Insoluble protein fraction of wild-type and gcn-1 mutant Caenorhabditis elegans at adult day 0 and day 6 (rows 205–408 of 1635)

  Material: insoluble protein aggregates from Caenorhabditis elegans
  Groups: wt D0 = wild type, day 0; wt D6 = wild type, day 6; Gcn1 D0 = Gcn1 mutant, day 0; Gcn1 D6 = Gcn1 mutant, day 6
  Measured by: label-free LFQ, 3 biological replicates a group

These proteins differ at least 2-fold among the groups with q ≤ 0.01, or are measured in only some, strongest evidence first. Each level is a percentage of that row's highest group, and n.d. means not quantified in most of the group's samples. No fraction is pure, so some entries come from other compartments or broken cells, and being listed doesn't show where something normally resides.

Symbol	Description	wt D0	wt D6	Gcn1 D0	Gcn1 D6
cdr-4	CaDmium Responsive	23	76	12	100
R102.4	Uncharacterized protein R102.4	100	17	52	19
C18B2.4	GRAM domain-containing protein	12	100	16	68
ddo-2	D-aspartate oxidase 2	100	37	79	17
lys-1	Lysozyme-like protein 1	21	65	29	100
T13F2.2	Putative RNA polymerase II transcriptional coactivator	17	100	48	43
pod-2	Acetyl-CoA carboxylase	100	26	94	27
immt-2	MICOS complex subunit MIC60-2	94	16	100	15
gst-4	Glutathione S-transferase 4	100	25	66	21
exo-1	Exonuclease 1	20	n.d.	100	16
CELE_F19B10.10	RING-type domain-containing protein	100	n.d.	n.d.	12
gst-24	glutathione transferase	18	100	19	40
fat-4	Delta(5) fatty acid desaturase fat-4	100	n.d.	81	11
CELE_F58F9.3	Restriction endonuclease	20	53	24	100
pho-14	Histidine acid phosphatase	11	71	n.d.	100
hoe-1	Zinc phosphodiesterase ELAC protein 2 homolog	22	57	21	100
cyp-25a3	Cytochrome P450	71	16	100	40
rtfo-1	RNA polymerase-associated protein RTF1 homolog	11	100	22	47
haf-9	ABC-type antigen peptide transporter	70	24	100	29
CELE_F49C12.7	CHK kinase-like domain-containing protein	100	21	77	18
rps-17	Small ribosomal subunit protein eS17	43	22	100	18
hach-1	3-hydroxyisobutyryl-CoA hydrolase, mitochondrial	100	44	76	25
sams-1	Probable S-adenosylmethionine synthase 1	100	38	77	28
kat-1	Acetyl-CoA acetyltransferase homolog, mitochondrial	100	26	68	30
top-2	DNA topoisomerase 2 top-2	28	100	33	48
cpr-4	Cathepsin B-like cysteine proteinase 4	19	67	26	100
CELE_Y54G11A.4	Tetratricopeptide repeat protein 38	27	58	18	100
pro-1	Pre-rRNA-processing protein pro-1	77	22	100	21
hpo-34	ZM domain-containing protein	60	29	100	25
Y48A6B.3	Putative H/ACA ribonucleoprotein complex subunit 2-like protein	50	19	100	29
glh-1	ATP-dependent RNA helicase glh-1	100	28	77	28
utp-20	DRIM domain-containing protein	78	39	100	23
rsp-7	Probable splicing factor, arginine/serine-rich 7	19	95	34	100
fum-1	Probable fumarate hydratase, mitochondrial	100	27	66	37
B0024.4	CUB_2 domain-containing protein	20	100	21	95
try-14	Peptidase S1 domain-containing protein	21	100	33	97
emb-9	Collagen alpha-1(IV) chain	18	100	28	90
lgl-1	LGL-1	12	85	n.d.	100
cpi-2	Cystatin cpi-2	18	100	20	84
CELE_F10C1.9	LZ_Tnp_IS66 domain-containing protein	62	52	100	19
ugt-26	UDP-glucuronosyltransferase	43	100	23	99
ttr-17	Transthyretin-like family protein	16	97	15	100
cel-1	mRNA-capping enzyme	18	100	31	53
CELE_Y77E11A.7	SET domain-containing protein	28	100	18	86
cth-1	cystathionine gamma-lyase	100	22	59	20
CELE_H40L08.1	UBX domain-containing protein	19	100	17	72
pho-11	Putative acid phosphatase 11	96	n.d.	100	18
nasp-2	Tetratricopeptide SHNi-TPR domain-containing protein	39	100	19	83
dnj-27	DnaJ homolog subfamily C member 10	26	100	19	75
nas-37	Zinc metalloproteinase nas-37	19	100	33	87
dhs-2	17-beta-hydroxysteroid dehydrogenase type 6	97	17	100	19
lem-2	LEM protein 2	29	100	24	63
egg-6	Leucine-rich repeat-containing protein egg-6	25	100	25	56
pqn-52	DUF1080 domain-containing protein	23	100	33	83
ccg-1	Conserved Cysteine/Glycine domain protein	17	100	17	88
mct-4	Major facilitator superfamily (MFS) profile domain-containing protein	93	21	100	33
ttr-51	Transthyretin-like family protein	39	100	23	97
lys-8	LYSozyme	20	100	31	57
icl-1	Bifunctional glyoxylate cycle protein	100	51	97	31
srp-2	Serpin domain-containing protein	28	35	16	100
immt-1	MICOS complex subunit MIC60-1	100	14	66	14
CELE_F17C11.11	Uncharacterized protein	21	100	30	90
acs-2	Medium-chain acyl-CoA ligase ACSF2, mitochondrial	100	26	100	n.d.
vit-3	Vitellogenin-3	100	28	65	59
gst-26	glutathione transferase	100	23	67	20
CELE_R13H4.2	Uncharacterized protein	20	100	27	68
prg-1	Piwi-like protein	100	22	83	20
CELE_T12G3.4	Strictosidine synthase conserved region domain-containing protein	29	87	25	100
mdh-2	Malate dehydrogenase, mitochondrial	100	27	87	35
let-2	Collagen alpha-2(IV) chain	23	100	34	71
CELE_F32D8.12	D-lactate dehydrogenase (cytochrome)	100	40	79	26
mpc-1	Probable mitochondrial pyruvate carrier 1	100	26	86	22
cisd-3.2	Iron-binding zinc finger CDGSH type domain-containing protein	100	24	77	21
tag-267	Major sperm protein	45	13	100	n.d.
eppl-1	Ethanolamine-phosphate phospho-lyase homolog 1	100	21	94	15
cbl-1	plant cystathionine gamma-synthase	100	24	48	59
puf-11	PUM-HD domain-containing protein	93	21	100	24
cyk-4	Rac GTPase-activating protein 1	21	100	24	62
col-184	Nematode cuticle collagen N-terminal domain-containing protein	21	87	35	100
uba-2	SUMO-activating enzyme subunit uba-2	34	100	23	90
plk-2	Serine/threonine-protein kinase plk-2	97	10	100	14
pno-1	RNA-binding protein pno-1	74	29	100	21
hrde-1	Argonaute protein hrde-1	92	36	100	16
clec-63	C-type LECtin	22	100	31	83
C14B1.3	F-box domain-containing protein	20	100	27	99
lgg-2	Protein lgg-2	29	66	21	100
hil-4	Histone H1.4	50	13	100	14
dpy-28	Condensin complex subunit 1	22	100	27	72
hmg-4	FACT complex subunit SSRP1-A	29	100	35	62
oxy-5	Uncharacterized protein	100	28	85	18
tag-225	Putative metalloproteinase inhibitor tag-225	17	100	17	71
acp-6	Histidine phosphatase family protein	100	30	86	54
ncx-3	Calx-beta domain-containing protein	22	83	23	100
CELE_M01G12.9	Decapping nuclease	22	100	27	53
eef-1B.1	Probable elongation factor 1-beta/1-delta 1	100	22	80	27
hda-3	Histone deacetylase	30	96	24	100
vit-4	Vitellogenin-4	100	30	93	61
let-754	Adenylate kinase	100	25	81	45
zen-4	Kinesin-like protein	23	100	31	65
spg-20	Inheritance of peroxisomes protein 1	26	100	15	81
his-39	Histone H2A/H2B/H3 domain-containing protein	11	100	39	48
acin-1	SAP domain-containing protein	n.d.	100	19	42
dhgd-1	D-2-hydroxyglutarate dehydrogenase, mitochondrial	100	36	68	28
ech-7	Probable enoyl-CoA hydratase, mitochondrial	100	19	68	27
tank-1	Poly [ADP-ribose] polymerase tankyrase	31	100	51	89
inx-3	Innexin-3	37	100	26	74
C49C8.5	Fibrinogen C-terminal domain-containing protein	n.d.	99	14	100
ngp-1	Nucleolar GTP-binding protein 2	67	33	100	31
fld-1	TLC domain-containing protein fld-1	19	97	25	100
hsp-6	Heat shock protein hsp-6	100	30	74	33
C49H3.3	UPF0642 protein YBL028C	49	20	100	24
lin-24	CABIT domain-containing protein	25	86	33	100
lrp-1	Low-density lipoprotein receptor-related protein	30	55	30	100
folt-2	Folate-like transporter 2	100	29	74	25
nrde-3	Nuclear RNAi defective-3 protein	24	100	9	92
ddx-27	RNA helicase	62	35	100	29
ttr-18	Transthyretin-like family protein	21	100	26	59
hrpf-1	RRM domain-containing protein	29	100	46	68
cyn-10	Peptidyl-prolyl cis-trans isomerase 10	26	100	19	41
CELE_D2045.9	Glycosyltransferase 25 family member	14	100	20	80
idhg-1	Isocitrate dehydrogenase	83	35	100	39
tcc-1	Ribosome-binding protein 1	100	19	49	32
ugt-47	Putative UDP-glucuronosyltransferase ugt-47	100	16	63	31
gln-1	glutamine synthetase	26	100	19	60
col-63	Nematode cuticle collagen N-terminal domain-containing protein	69	28	100	23
aprt-1	Adenine phosphoribosyltransferase	100	27	63	30
nol-56	Nucleolar protein 56	63	35	100	32
faxc-1	GST N-terminal domain-containing protein	28	100	32	90
CELE_H03A11.2	NLPC_P60 domain-containing protein	96	n.d.	100	21
N1NVC2	Ubiquitin carboxyl-terminal hydrolase	22	100	44	75
endu-1	Endoribonuclease endu-1	18	100	25	61
rsr-1	PWI domain-containing protein	22	96	51	100
ash-2	Set1/Ash2 histone methyltransferase complex subunit ash-2	22	100	39	74
C35B1.5	Thioredoxin domain-containing protein	100	26	100	33
alh-13	Probable delta-1-pyrroline-5-carboxylate synthase	100	32	95	42
syf-3	Pre-mRNA-splicing factor Syf1/CRNKL1-like C-terminal HAT-repeats domain-containing protein	29	100	39	45
mce-1	Methylmalonyl-CoA epimerase, mitochondrial	100	26	57	38
mma-1	Leucine-rich PPR motif-containing protein, mitochondrial	100	29	99	34
lbp-1	Fatty acid-binding protein homolog 1	44	100	26	67
CELE_T02G5.7	Acetyl-CoA C-acetyltransferase	100	33	62	32
csq-1	Calsequestrin	100	43	99	26
car-1	Protein LSM14 homolog car-1	91	29	100	38
alh-12	Aldehyde dehydrogenase domain-containing protein	100	28	62	34
aldo-1	Fructose-bisphosphate aldolase 1	100	34	75	45
ego-1	RNA-directed RNA polymerase	58	35	100	13
ugt-57	glucuronosyltransferase	n.d.	100	15	75
ard-1	3-hydroxyacyl-CoA dehydrogenase type-2	100	29	57	42
C37H5.5	Nucleolar complex protein 3 homolog	64	29	100	22
vbh-1	RNA helicase	80	30	100	37
fard-1	Fatty acyl-CoA reductase	100	26	97	37
capg-1	Condensin complex subunit capg-1	22	100	21	55
CELE_Y66D12A.19	ArgoN domain-containing protein	69	18	100	n.d.
rbm-39	RRM domain-containing protein	30	100	43	67
CELE_ZK180.6	Prion-like-(Q/N-rich)-domain-bearing protein	46	31	100	29
wdr-46	WD repeat-containing protein 46	82	30	100	25
edc-3	DFDF domain-containing protein	34	100	29	76
far-1	Fatty-acid and retinol-binding protein 1	24	95	38	100
hprt-1	Hypoxanthine phosphoribosyltransferase	100	24	45	32
CELE_Y79H2A.2	MARVEL domain-containing protein	n.d.	100	20	41
del-6	Amiloride-sensitive sodium channel	100	26	76	40
idh-1	Isocitrate dehydrogenase	100	34	80	31
nol-6	Nucleolar protein 6	88	31	100	16
CELE_F38B6.4	Trifunctional purine biosynthetic protein adenosine-3	100	26	64	24
C05C12.5	Phosphoprotein	41	26	100	30
CELE_F58B4.5	CHK kinase-like domain-containing protein	100	45	96	25
CELE_F42A9.7	Major sperm protein	46	25	100	20
C10B5.3	Uncharacterized protein	26	100	32	80
CELE_F21C10.9	N-acetyltransferase domain-containing protein	72	20	100	n.d.
fbp-1	Fructose-1,6-bisphosphatase isozyme 2	100	33	66	47
swsn-4	SWI/SNF chromatin remodeling complex core catalytic subunit swsn-4	26	100	34	64
acs-1	Medium-chain acyl-CoA ligase ACSF2, mitochondrial	100	27	64	30
scpl-4	Mitochondrial import inner membrane translocase subunit TIM50	69	27	100	27
lfi-1	Rootletin-like coiled-coil domain-containing protein	29	100	28	88
rps-14	Small ribosomal subunit protein uS11	76	33	100	36
rps-0	Small ribosomal subunit protein uS2	86	34	100	43
ifc-2	Intermediate filament protein ifc-2	33	80	63	100
tald-1	Transaldolase	100	31	64	36
gst-27	glutathione transferase	100	30	83	47
hsp-75	Histidine kinase/HSP90-like ATPase domain-containing protein	91	35	100	38
CELE_Y110A7A.15	Similarity	75	31	100	25
ech-6	Probable enoyl-CoA hydratase, mitochondrial	100	48	78	31
egc-2	CCHC-type domain-containing protein	84	10	100	12
ifb-1	Intermediate filament protein ifb-1	29	100	34	89
akap-1	KH domain-containing protein akap-1	75	10	100	13
CELE_VF13D12L.3	Malate dehydrogenase	100	32	83	36
ctps-1	CTP synthase	100	34	77	39
clik-2	Calponin-like protein clik-2	80	26	100	24
far-2	Fatty-acid and retinol-binding protein 2	26	87	33	100
cchl-1	Probable holocytochrome-c-type synthase	100	21	82	35
msra-1	peptide-methionine (S)-S-oxide reductase	100	28	70	26
dpyd-1	Dihydropyrimidine dehydrogenase [NADP(+)]	100	34	75	45
mlc-2	Myosin regulatory light chain 2	96	26	100	37
CELE_F42A10.6	MD-2-related lipid-recognition domain-containing protein	17	100	56	60
gfat-2	glutamine--fructose-6-phosphate transaminase (isomerizing)	100	32	94	39
mrpl-32	Large ribosomal subunit protein bL32m	47	46	100	19
C34C12.8	GrpE protein homolog, mitochondrial	100	29	79	19
C01G6.3	Lipoprotein	31	100	15	52
mrpl-50	Large ribosomal subunit protein mL50	47	41	100	20
ced-4	Cell death protein 4	33	100	24	44
ddi-1	Protein DDI1 homolog 1	38	100	33	99
C33F10.12	Phosphate carrier protein, mitochondrial	62	n.d.	100	23
ain-1	ALG-1 INteracting protein	29	100	32	75
sma-1	Spectrin beta chain	38	100	35	80
haf-7	HAlF transporter (PGP related)	19	71	22	100